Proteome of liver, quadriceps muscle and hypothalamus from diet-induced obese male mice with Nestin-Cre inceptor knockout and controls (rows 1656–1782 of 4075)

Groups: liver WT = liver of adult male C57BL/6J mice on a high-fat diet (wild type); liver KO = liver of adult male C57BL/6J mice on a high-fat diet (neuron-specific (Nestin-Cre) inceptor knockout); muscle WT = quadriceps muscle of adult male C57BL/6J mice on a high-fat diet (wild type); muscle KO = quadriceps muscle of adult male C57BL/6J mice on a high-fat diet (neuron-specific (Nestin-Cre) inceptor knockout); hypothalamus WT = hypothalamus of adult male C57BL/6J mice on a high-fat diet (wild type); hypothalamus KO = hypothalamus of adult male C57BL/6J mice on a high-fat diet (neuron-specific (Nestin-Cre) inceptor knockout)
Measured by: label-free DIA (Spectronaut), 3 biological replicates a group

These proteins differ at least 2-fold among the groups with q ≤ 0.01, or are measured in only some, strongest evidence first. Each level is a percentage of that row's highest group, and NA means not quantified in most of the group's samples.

Arhgap6 (Rho GTPase-activating protein 6) — liver WT = 12, liver KO = 8, muscle WT = NA, muscle KO = NA, hypothalamus WT = 86, hypothalamus KO = 100
Rnf213 (E3 ubiquitin-protein ligase RNF213) — liver WT = 59, liver KO = 100, muscle WT = 38, muscle KO = 41, hypothalamus WT = 12, hypothalamus KO = 4
Ddhd2 (Triacylglycerol hydrolase DDHD2) — liver WT = 16, liver KO = 32, muscle WT = 23, muscle KO = 19, hypothalamus WT = 100, hypothalamus KO = 100
Urod (Uroporphyrinogen decarboxylase) — liver WT = 100, liver KO = 89, muscle WT = 20, muscle KO = 23, hypothalamus WT = 29, hypothalamus KO = 26
Rpl7a (Large ribosomal subunit protein eL8) — liver WT = 99, liver KO = 100, muscle WT = 55, muscle KO = 58, hypothalamus WT = 25, hypothalamus KO = 27
Nln (Neurolysin, mitochondrial) — liver WT = 97, liver KO = 100, muscle WT = 14, muscle KO = 17, hypothalamus WT = 70, hypothalamus KO = 67
Thnsl1 (Threonine synthase-like 1) — liver WT = 6, liver KO = 15, muscle WT = 10, muscle KO = 29, hypothalamus WT = 98, hypothalamus KO = 100
Mapk8ip3 (C-Jun-amino-terminal kinase-interacting protein 3) — liver WT = 18, liver KO = 22, muscle WT = 93, muscle KO = 86, hypothalamus WT = 97, hypothalamus KO = 100
Ide (Isoform of Q9JHR7, Insulin-degrading enzyme) — liver WT = 97, liver KO = 74, muscle WT = 100, muscle KO = 77, hypothalamus WT = 40, hypothalamus KO = 24
Abcb6 (ATP-binding cassette sub-family B member 6) — liver WT = 96, liver KO = 100, muscle WT = 93, muscle KO = 57, hypothalamus WT = 21, hypothalamus KO = 14
Aacs (Acetoacetyl-CoA synthetase) — liver WT = 100, liver KO = 93, muscle WT = 25, muscle KO = 5, hypothalamus WT = 18, hypothalamus KO = 17
Mark2 (Serine/threonine-protein kinase MARK2) — liver WT = 18, liver KO = 21, muscle WT = 32, muscle KO = 27, hypothalamus WT = 93, hypothalamus KO = 100
Pitpna (Phosphatidylinositol transfer protein alpha isoform) — liver WT = 21, liver KO = 22, muscle WT = 60, muscle KO = 77, hypothalamus WT = 100, hypothalamus KO = 89
Cd82 (CD82 antigen) — liver WT = 10, liver KO = 8, muscle WT = NA, muscle KO = NA, hypothalamus WT = 83, hypothalamus KO = 100
Calcoco1 (Calcium-binding and coiled-coil domain-containing protein 1) — liver WT = 7, liver KO = NA, muscle WT = NA, muscle KO = NA, hypothalamus WT = 97, hypothalamus KO = 100
Rab10 (Ras-related protein Rab-10) — liver WT = 24, liver KO = 22, muscle WT = 94, muscle KO = 100, hypothalamus WT = 93, hypothalamus KO = 85
Psme2 (Proteasome activator complex subunit 2) — liver WT = 78, liver KO = 100, muscle WT = 7, muscle KO = 12, hypothalamus WT = 9, hypothalamus KO = 8
Iqsec3 (IQ motif and SEC7 domain-containing protein 3) — liver WT = NA, liver KO = 4, muscle WT = NA, muscle KO = NA, hypothalamus WT = 98, hypothalamus KO = 100
Dhdh (Trans-1,2-dihydrobenzene-1,2-diol dehydrogenase) — liver WT = 100, liver KO = 78, muscle WT = 62, muscle KO = 74, hypothalamus WT = 15, hypothalamus KO = 13
Mecp2 (Methyl-CpG-binding protein 2) — liver WT = 16, liver KO = 20, muscle WT = 33, muscle KO = 38, hypothalamus WT = 100, hypothalamus KO = 89
Cuta (Protein CutA) — liver WT = 8, liver KO = 13, muscle WT = 100, muscle KO = 64, hypothalamus WT = 16, hypothalamus KO = 21
Oscp1 (Protein OSCP1) — liver WT = NA, liver KO = NA, muscle WT = 17, muscle KO = 7, hypothalamus WT = 100, hypothalamus KO = 88
Srcin1 (Isoform of Q9QWI6, AIP3 domain-containing protein) — liver WT = NA, liver KO = 6, muscle WT = NA, muscle KO = 100, hypothalamus WT = 65, hypothalamus KO = 63
Mblac2 (Acyl-coenzyme A thioesterase MBLAC2) — liver WT = 23, liver KO = 21, muscle WT = 18, muscle KO = 15, hypothalamus WT = 100, hypothalamus KO = 85
Gnaq (Guanine nucleotide-binding protein G(q) subunit alpha) — liver WT = 12, liver KO = 13, muscle WT = 14, muscle KO = 6, hypothalamus WT = 100, hypothalamus KO = 92
Ddx5 (Probable ATP-dependent RNA helicase DDX5) — liver WT = 49, liver KO = 38, muscle WT = 18, muscle KO = 22, hypothalamus WT = 100, hypothalamus KO = 100
Ptpa (Serine/threonine-protein phosphatase 2A activator) — liver WT = 23, liver KO = 22, muscle WT = 77, muscle KO = 77, hypothalamus WT = 94, hypothalamus KO = 100
Ctnnd1 (Catenin delta-1) — liver WT = 100, liver KO = 91, muscle WT = 18, muscle KO = 18, hypothalamus WT = 37, hypothalamus KO = 40
Ttc1 (Tetratricopeptide repeat protein 1) — liver WT = 10, liver KO = 21, muscle WT = NA, muscle KO = NA, hypothalamus WT = 100, hypothalamus KO = 90
Rnmt (mRNA cap guanine-N(7) methyltransferase) — liver WT = 17, liver KO = 14, muscle WT = 15, muscle KO = 34, hypothalamus WT = 94, hypothalamus KO = 100
Rimoc1 (RAB7A-interacting MON1-CCZ1 complex subunit 1) — liver WT = 19, liver KO = 23, muscle WT = 11, muscle KO = 5, hypothalamus WT = 100, hypothalamus KO = 99
Cstf1 (Cleavage stimulation factor subunit 1) — liver WT = 68, liver KO = 100, muscle WT = 17, muscle KO = 13, hypothalamus WT = 36, hypothalamus KO = 27
Srp9 (Signal recognition particle 9 kDa protein) — liver WT = 67, liver KO = 100, muscle WT = 18, muscle KO = 11, hypothalamus WT = 32, hypothalamus KO = 24
Dpyd (Dihydropyrimidine dehydrogenase [NADP(+)]) — liver WT = 100, liver KO = 80, muscle WT = NA, muscle KO = NA, hypothalamus WT = 7, hypothalamus KO = 6
Lims1 (LIM and senescent cell antigen-like-containing domain protein 1) — liver WT = 39, liver KO = 43, muscle WT = 96, muscle KO = 100, hypothalamus WT = 21, hypothalamus KO = 18
Mrpl3 (Large ribosomal subunit protein uL3m) — liver WT = 40, liver KO = 62, muscle WT = 90, muscle KO = 100, hypothalamus WT = 14, hypothalamus KO = 16
Ssr3 (Translocon-associated protein subunit gamma) — liver WT = 100, liver KO = 33, muscle WT = NA, muscle KO = NA, hypothalamus WT = 8, hypothalamus KO = 2
Sypl1 (Synaptophysin-like protein 1) — liver WT = 18, liver KO = 15, muscle WT = 86, muscle KO = 100, hypothalamus WT = 27, hypothalamus KO = 30
Tmod3 (Tropomodulin-3) — liver WT = 100, liver KO = 71, muscle WT = 34, muscle KO = 39, hypothalamus WT = 16, hypothalamus KO = 20
Ubl3 (Ubiquitin-like protein 3) — liver WT = 7, liver KO = 10, muscle WT = 100, muscle KO = 66, hypothalamus WT = 26, hypothalamus KO = 31
Ptprd (Receptor-type tyrosine-protein phosphatase delta) — liver WT = 19, liver KO = 20, muscle WT = 7, muscle KO = NA, hypothalamus WT = 100, hypothalamus KO = 94
Tbc1d10b (TBC1 domain family member 10B) — liver WT = 4, liver KO = 6, muscle WT = 18, muscle KO = 40, hypothalamus WT = 100, hypothalamus KO = 92
Zwint (Outer kinetochore KNL1 complex subunit ZWINT) — liver WT = 10, liver KO = NA, muscle WT = NA, muscle KO = NA, hypothalamus WT = 100, hypothalamus KO = 93
Prune1 (Exopolyphosphatase PRUNE1) — liver WT = 16, liver KO = 16, muscle WT = 100, muscle KO = 85, hypothalamus WT = 82, hypothalamus KO = 74
Filip1 (Filamin-A-interacting protein 1) — liver WT = 11, liver KO = 17, muscle WT = 24, muscle KO = 14, hypothalamus WT = 90, hypothalamus KO = 100
Ilf2 (Interleukin enhancer-binding factor 2) — liver WT = 34, liver KO = 32, muscle WT = 16, muscle KO = 25, hypothalamus WT = 92, hypothalamus KO = 100
Acy1 (Isoform of Q99JW2, N-acyl-L-amino-acid amidohydrolase) — liver WT = 88, liver KO = 100, muscle WT = 40, muscle KO = 55, hypothalamus WT = 23, hypothalamus KO = 25
Hnrnpr (Heterogeneous nuclear ribonucleoprotein R) — liver WT = 22, liver KO = 21, muscle WT = 27, muscle KO = 23, hypothalamus WT = 95, hypothalamus KO = 100
Dhps (Deoxyhypusine synthase) — liver WT = 9, liver KO = 6, muscle WT = NA, muscle KO = NA, hypothalamus WT = 100, hypothalamus KO = 72
Skt (Sickle tail protein) — liver WT = 16, liver KO = 19, muscle WT = 78, muscle KO = 72, hypothalamus WT = 85, hypothalamus KO = 100
Fam98a (Protein FAM98A) — liver WT = 35, liver KO = 56, muscle WT = 100, muscle KO = 90, hypothalamus WT = 14, hypothalamus KO = 14
Cct5 (T-complex protein 1 subunit epsilon) — liver WT = 44, liver KO = 41, muscle WT = 18, muscle KO = 26, hypothalamus WT = 100, hypothalamus KO = 95
Gab1 (GRB2-associated-binding protein 1) — liver WT = 4, liver KO = 4, muscle WT = 45, muscle KO = 100, hypothalamus WT = 13, hypothalamus KO = 17
Kpna4 (Importin subunit alpha-3) — liver WT = 18, liver KO = 28, muscle WT = 82, muscle KO = 100, hypothalamus WT = 38, hypothalamus KO = 33
Cyc1 (Cytochrome c1, heme protein, mitochondrial) — liver WT = 18, liver KO = 19, muscle WT = 96, muscle KO = 100, hypothalamus WT = 22, hypothalamus KO = 19
Bag4 (BAG family molecular chaperone regulator 4) — liver WT = 6, liver KO = NA, muscle WT = NA, muscle KO = NA, hypothalamus WT = 83, hypothalamus KO = 100
Mme (Neprilysin) — liver WT = 100, liver KO = 98, muscle WT = 9, muscle KO = 16, hypothalamus WT = 24, hypothalamus KO = 22
Sqle (Squalene monooxygenase) — liver WT = 100, liver KO = 46, muscle WT = NA, muscle KO = NA, hypothalamus WT = NA, hypothalamus KO = 9
Ddi2 (Protein DDI1 homolog 2) — liver WT = 100, liver KO = 88, muscle WT = NA, muscle KO = 7, hypothalamus WT = 36, hypothalamus KO = 45
Elob (Elongin-B) — liver WT = 23, liver KO = 15, muscle WT = 65, muscle KO = 82, hypothalamus WT = 96, hypothalamus KO = 100
C9orf72 (Guanine nucleotide exchange factor C9orf72 homolog) — liver WT = 12, liver KO = 9, muscle WT = NA, muscle KO = NA, hypothalamus WT = 100, hypothalamus KO = 87
Mospd2 (Motile sperm domain-containing protein 2) — liver WT = 100, liver KO = 79, muscle WT = 21, muscle KO = 18, hypothalamus WT = 18, hypothalamus KO = 18
Dtna (Dystrobrevin alpha) — liver WT = 18, liver KO = 9, muscle WT = 100, muscle KO = 100, hypothalamus WT = 70, hypothalamus KO = 73
Sncg (Gamma-synuclein) — liver WT = NA, liver KO = NA, muscle WT = 10, muscle KO = 32, hypothalamus WT = 94, hypothalamus KO = 100
Tbce (Tubulin-specific chaperone E) — liver WT = 25, liver KO = 9, muscle WT = NA, muscle KO = NA, hypothalamus WT = 96, hypothalamus KO = 100
Agk (Acylglycerol kinase, mitochondrial) — liver WT = 19, liver KO = 23, muscle WT = 29, muscle KO = 31, hypothalamus WT = 100, hypothalamus KO = 99
Rftn1 (Raftlin) — liver WT = 16, liver KO = 28, muscle WT = 39, muscle KO = 35, hypothalamus WT = 100, hypothalamus KO = 94
Ccdc124 (Coiled-coil domain-containing protein 124) — liver WT = 31, liver KO = 32, muscle WT = 100, muscle KO = 88, hypothalamus WT = 17, hypothalamus KO = 15
Mtmr9 (Myotubularin-related protein 9) — liver WT = 17, liver KO = 12, muscle WT = 9, muscle KO = 11, hypothalamus WT = 96, hypothalamus KO = 100
Pgm5 (Phosphoglucomutase-like protein 5) — liver WT = NA, liver KO = 19, muscle WT = 79, muscle KO = 100, hypothalamus WT = 6, hypothalamus KO = 5
Tbcb (Tubulin-folding cofactor B) — liver WT = 23, liver KO = 17, muscle WT = 45, muscle KO = 55, hypothalamus WT = 100, hypothalamus KO = 100
Rtn4rl2 (Reticulon-4 receptor-like 2) — liver WT = 9, liver KO = 12, muscle WT = NA, muscle KO = 36, hypothalamus WT = 100, hypothalamus KO = 99
Tollip (Toll-interacting protein) — liver WT = 28, liver KO = 28, muscle WT = 51, muscle KO = 58, hypothalamus WT = 90, hypothalamus KO = 100
Ranbp9 (Ran-binding protein 9) — liver WT = 7, liver KO = 19, muscle WT = NA, muscle KO = NA, hypothalamus WT = 93, hypothalamus KO = 100
Copa (Coatomer subunit alpha) — liver WT = 100, liver KO = 95, muscle WT = 28, muscle KO = 31, hypothalamus WT = 33, hypothalamus KO = 34
Clcn3 (H(+)/Cl(-) exchange transporter 3) — liver WT = 12, liver KO = 11, muscle WT = NA, muscle KO = NA, hypothalamus WT = 100, hypothalamus KO = 85
Cdk5 (Cyclin-dependent kinase 5) — liver WT = 18, liver KO = 20, muscle WT = 29, muscle KO = 25, hypothalamus WT = 100, hypothalamus KO = 93
Ddx21 (Nucleolar RNA helicase 2) — liver WT = 100, liver KO = 87, muscle WT = 53, muscle KO = 69, hypothalamus WT = 9, hypothalamus KO = 9
Mapk14 (Mitogen-activated protein kinase 14) — liver WT = 8, liver KO = 13, muscle WT = 99, muscle KO = 100, hypothalamus WT = NA, hypothalamus KO = 8
Sart3 (Spliceosome associated factor 3, U4/U6 recycling protein) — liver WT = 67, liver KO = 65, muscle WT = 18, muscle KO = NA, hypothalamus WT = 100, hypothalamus KO = 88
Alpl (Alkaline phosphatase, tissue-nonspecific isozyme) — liver WT = 15, liver KO = 15, muscle WT = 100, muscle KO = 92, hypothalamus WT = 60, hypothalamus KO = 39
Cpn2 (Carboxypeptidase N subunit 2) — liver WT = 100, liver KO = 94, muscle WT = 55, muscle KO = 51, hypothalamus WT = 15, hypothalamus KO = 12
Vps52 (Vacuolar protein sorting-associated protein 52 homolog) — liver WT = 18, liver KO = 10, muscle WT = NA, muscle KO = NA, hypothalamus WT = 94, hypothalamus KO = 100
Snx1 (Sorting nexin-1) — liver WT = 27, liver KO = 32, muscle WT = 27, muscle KO = 25, hypothalamus WT = 100, hypothalamus KO = 97
Dtymk (Thymidylate kinase) — liver WT = 47, liver KO = 41, muscle WT = 17, muscle KO = 17, hypothalamus WT = 100, hypothalamus KO = 91
Vps50 (Syndetin) — liver WT = 8, liver KO = 4, muscle WT = NA, muscle KO = NA, hypothalamus WT = 80, hypothalamus KO = 100
Fads1 (Acyl-CoA (8-3)-desaturase) — liver WT = 100, liver KO = 84, muscle WT = NA, muscle KO = NA, hypothalamus WT = 13, hypothalamus KO = 15
Hsd17b8 ((3R)-3-hydroxyacyl-CoA dehydrogenase) — liver WT = 100, liver KO = 89, muscle WT = 60, muscle KO = 66, hypothalamus WT = 24, hypothalamus KO = 20
Ppid (Peptidyl-prolyl cis-trans isomerase D) — liver WT = 26, liver KO = 23, muscle WT = 18, muscle KO = 18, hypothalamus WT = 100, hypothalamus KO = 92
Swap70 (Switch-associated protein 70) — liver WT = 100, liver KO = 88, muscle WT = 55, muscle KO = 47, hypothalamus WT = 11, hypothalamus KO = 16
Rpl34 (Large ribosomal subunit protein eL34) — liver WT = 100, liver KO = 81, muscle WT = 49, muscle KO = 49, hypothalamus WT = 30, hypothalamus KO = 26
Cyp2c50 (Cytochrome P450 2C50) — liver WT = 100, liver KO = 56, muscle WT = 9, muscle KO = NA, hypothalamus WT = NA, hypothalamus KO = 8
Ralgapa1 (Ral GTPase-activating protein subunit alpha-1) — liver WT = NA, liver KO = 5, muscle WT = 61, muscle KO = NA, hypothalamus WT = 82, hypothalamus KO = 100
Rab23 (Ras-related protein Rab-23) — liver WT = 10, liver KO = NA, muscle WT = NA, muscle KO = NA, hypothalamus WT = 94, hypothalamus KO = 100
Dip2c (Isoform of E9PWR4, DMAP_binding domain-containing protein) — liver WT = 16, liver KO = 15, muscle WT = 32, muscle KO = 24, hypothalamus WT = 100, hypothalamus KO = 91
Cacybp (Calcyclin-binding protein) — liver WT = 52, liver KO = 46, muscle WT = 18, muscle KO = 14, hypothalamus WT = 100, hypothalamus KO = 90
Mast4 (Microtubule-associated serine/threonine-protein kinase 4) — liver WT = NA, liver KO = NA, muscle WT = 100, muscle KO = 77, hypothalamus WT = 11, hypothalamus KO = 11
Kif13b (Kinesin family member 13B) — liver WT = 76, liver KO = 100, muscle WT = 9, muscle KO = 11, hypothalamus WT = 8, hypothalamus KO = 8
Uckl1 (Uridine-cytidine kinase-like 1) — liver WT = 17, liver KO = 14, muscle WT = 12, muscle KO = 15, hypothalamus WT = 100, hypothalamus KO = 92
Vcpip1 (Deubiquitinating protein VCPIP1) — liver WT = 32, liver KO = 34, muscle WT = 13, muscle KO = 24, hypothalamus WT = 100, hypothalamus KO = 100
Erh (Enhancer of rudimentary homolog) — liver WT = 30, liver KO = 26, muscle WT = 19, muscle KO = 12, hypothalamus WT = 96, hypothalamus KO = 100
Gpr37 (Prosaposin receptor GPR37) — liver WT = 100, liver KO = 82, muscle WT = NA, muscle KO = NA, hypothalamus WT = 18, hypothalamus KO = 22
Mtx3 (Metaxin) — liver WT = 6, liver KO = 17, muscle WT = NA, muscle KO = NA, hypothalamus WT = 96, hypothalamus KO = 100
Elmo1 (Engulfment and cell motility protein 1) — liver WT = 14, liver KO = 11, muscle WT = NA, muscle KO = NA, hypothalamus WT = 88, hypothalamus KO = 100
Anxa2 (Annexin A2) — liver WT = 53, liver KO = 41, muscle WT = 79, muscle KO = 100, hypothalamus WT = 19, hypothalamus KO = 20
Rpl9 (Large ribosomal subunit protein uL6) — liver WT = 100, liver KO = 98, muscle WT = 36, muscle KO = 35, hypothalamus WT = 20, hypothalamus KO = 22
Minpp1 (Multiple inositol polyphosphate phosphatase 1) — liver WT = 18, liver KO = 20, muscle WT = 100, muscle KO = 70, hypothalamus WT = 15, hypothalamus KO = 15
Sos1 (Son of sevenless homolog 1) — liver WT = 15, liver KO = 26, muscle WT = 14, muscle KO = NA, hypothalamus WT = 100, hypothalamus KO = 89
Adcy6 (Adenylate cyclase type 6) — liver WT = 12, liver KO = 20, muscle WT = 24, muscle KO = NA, hypothalamus WT = 86, hypothalamus KO = 100
Rab5b (Ras-related protein Rab-5B) — liver WT = 30, liver KO = 23, muscle WT = 25, muscle KO = 27, hypothalamus WT = 94, hypothalamus KO = 100
Pdhx (Pyruvate dehydrogenase protein X component, mitochondrial) — liver WT = 18, liver KO = 14, muscle WT = 99, muscle KO = 81, hypothalamus WT = 100, hypothalamus KO = 92
H2-Q10 (H-2 class I histocompatibility antigen, Q10 alpha chain) — liver WT = 100, liver KO = 94, muscle WT = 24, muscle KO = 28, hypothalamus WT = 20, hypothalamus KO = 16
Prdx4 (Peroxiredoxin-4) — liver WT = 89, liver KO = 100, muscle WT = 5, muscle KO = 7, hypothalamus WT = 9, hypothalamus KO = 7
Ckap5 (Cytoskeleton-associated protein 5) — liver WT = 21, liver KO = 23, muscle WT = 40, muscle KO = 44, hypothalamus WT = 99, hypothalamus KO = 100
Tbrg4 (FAST kinase domain-containing protein 4) — liver WT = 49, liver KO = 47, muscle WT = 100, muscle KO = 86, hypothalamus WT = 19, hypothalamus KO = 21
Kctd12 (BTB/POZ domain-containing protein KCTD12) — liver WT = 23, liver KO = 16, muscle WT = NA, muscle KO = NA, hypothalamus WT = 100, hypothalamus KO = 93
Rps10 (Small ribosomal subunit protein eS10) — liver WT = 100, liver KO = 62, muscle WT = 11, muscle KO = 18, hypothalamus WT = 31, hypothalamus KO = 21
Syt3 (Synaptotagmin-3) — liver WT = 10, liver KO = NA, muscle WT = NA, muscle KO = NA, hypothalamus WT = 100, hypothalamus KO = 87
Bdh1 (D-beta-hydroxybutyrate dehydrogenase, mitochondrial) — liver WT = 92, liver KO = 100, muscle WT = 8, muscle KO = 12, hypothalamus WT = 17, hypothalamus KO = 21
Pfdn1 (Prefoldin subunit 1) — liver WT = 16, liver KO = 14, muscle WT = 23, muscle KO = 19, hypothalamus WT = 99, hypothalamus KO = 100
Ppp2r5c (Serine/threonine-protein phosphatase 2A 56 kDa regulatory subunit gamma isoform) — liver WT = 21, liver KO = 26, muscle WT = 49, muscle KO = 49, hypothalamus WT = 98, hypothalamus KO = 100
Sh2b1 (SH2B adapter protein 1) — liver WT = 9, liver KO = 7, muscle WT = 40, muscle KO = NA, hypothalamus WT = 100, hypothalamus KO = 74
Myh11 (Isoform of O08638, Myosin-11) — liver WT = 16, liver KO = 15, muscle WT = 100, muscle KO = 91, hypothalamus WT = 29, hypothalamus KO = 34
Bmpr2 (Bone morphogenetic protein receptor type-2) — liver WT = 3, liver KO = 7, muscle WT = NA, muscle KO = 16, hypothalamus WT = 93, hypothalamus KO = 100
Cbs (Cystathionine beta-synthase) — liver WT = 74, liver KO = 100, muscle WT = NA, muscle KO = NA, hypothalamus WT = 13, hypothalamus KO = 16
Ociad2 (OCIA domain-containing protein 2) — liver WT = 81, liver KO = 94, muscle WT = 100, muscle KO = 76, hypothalamus WT = 23, hypothalamus KO = 22
Eef1a2 (Elongation factor 1-alpha 2) — liver WT = 17, liver KO = 19, muscle WT = 73, muscle KO = 100, hypothalamus WT = 30, hypothalamus KO = 31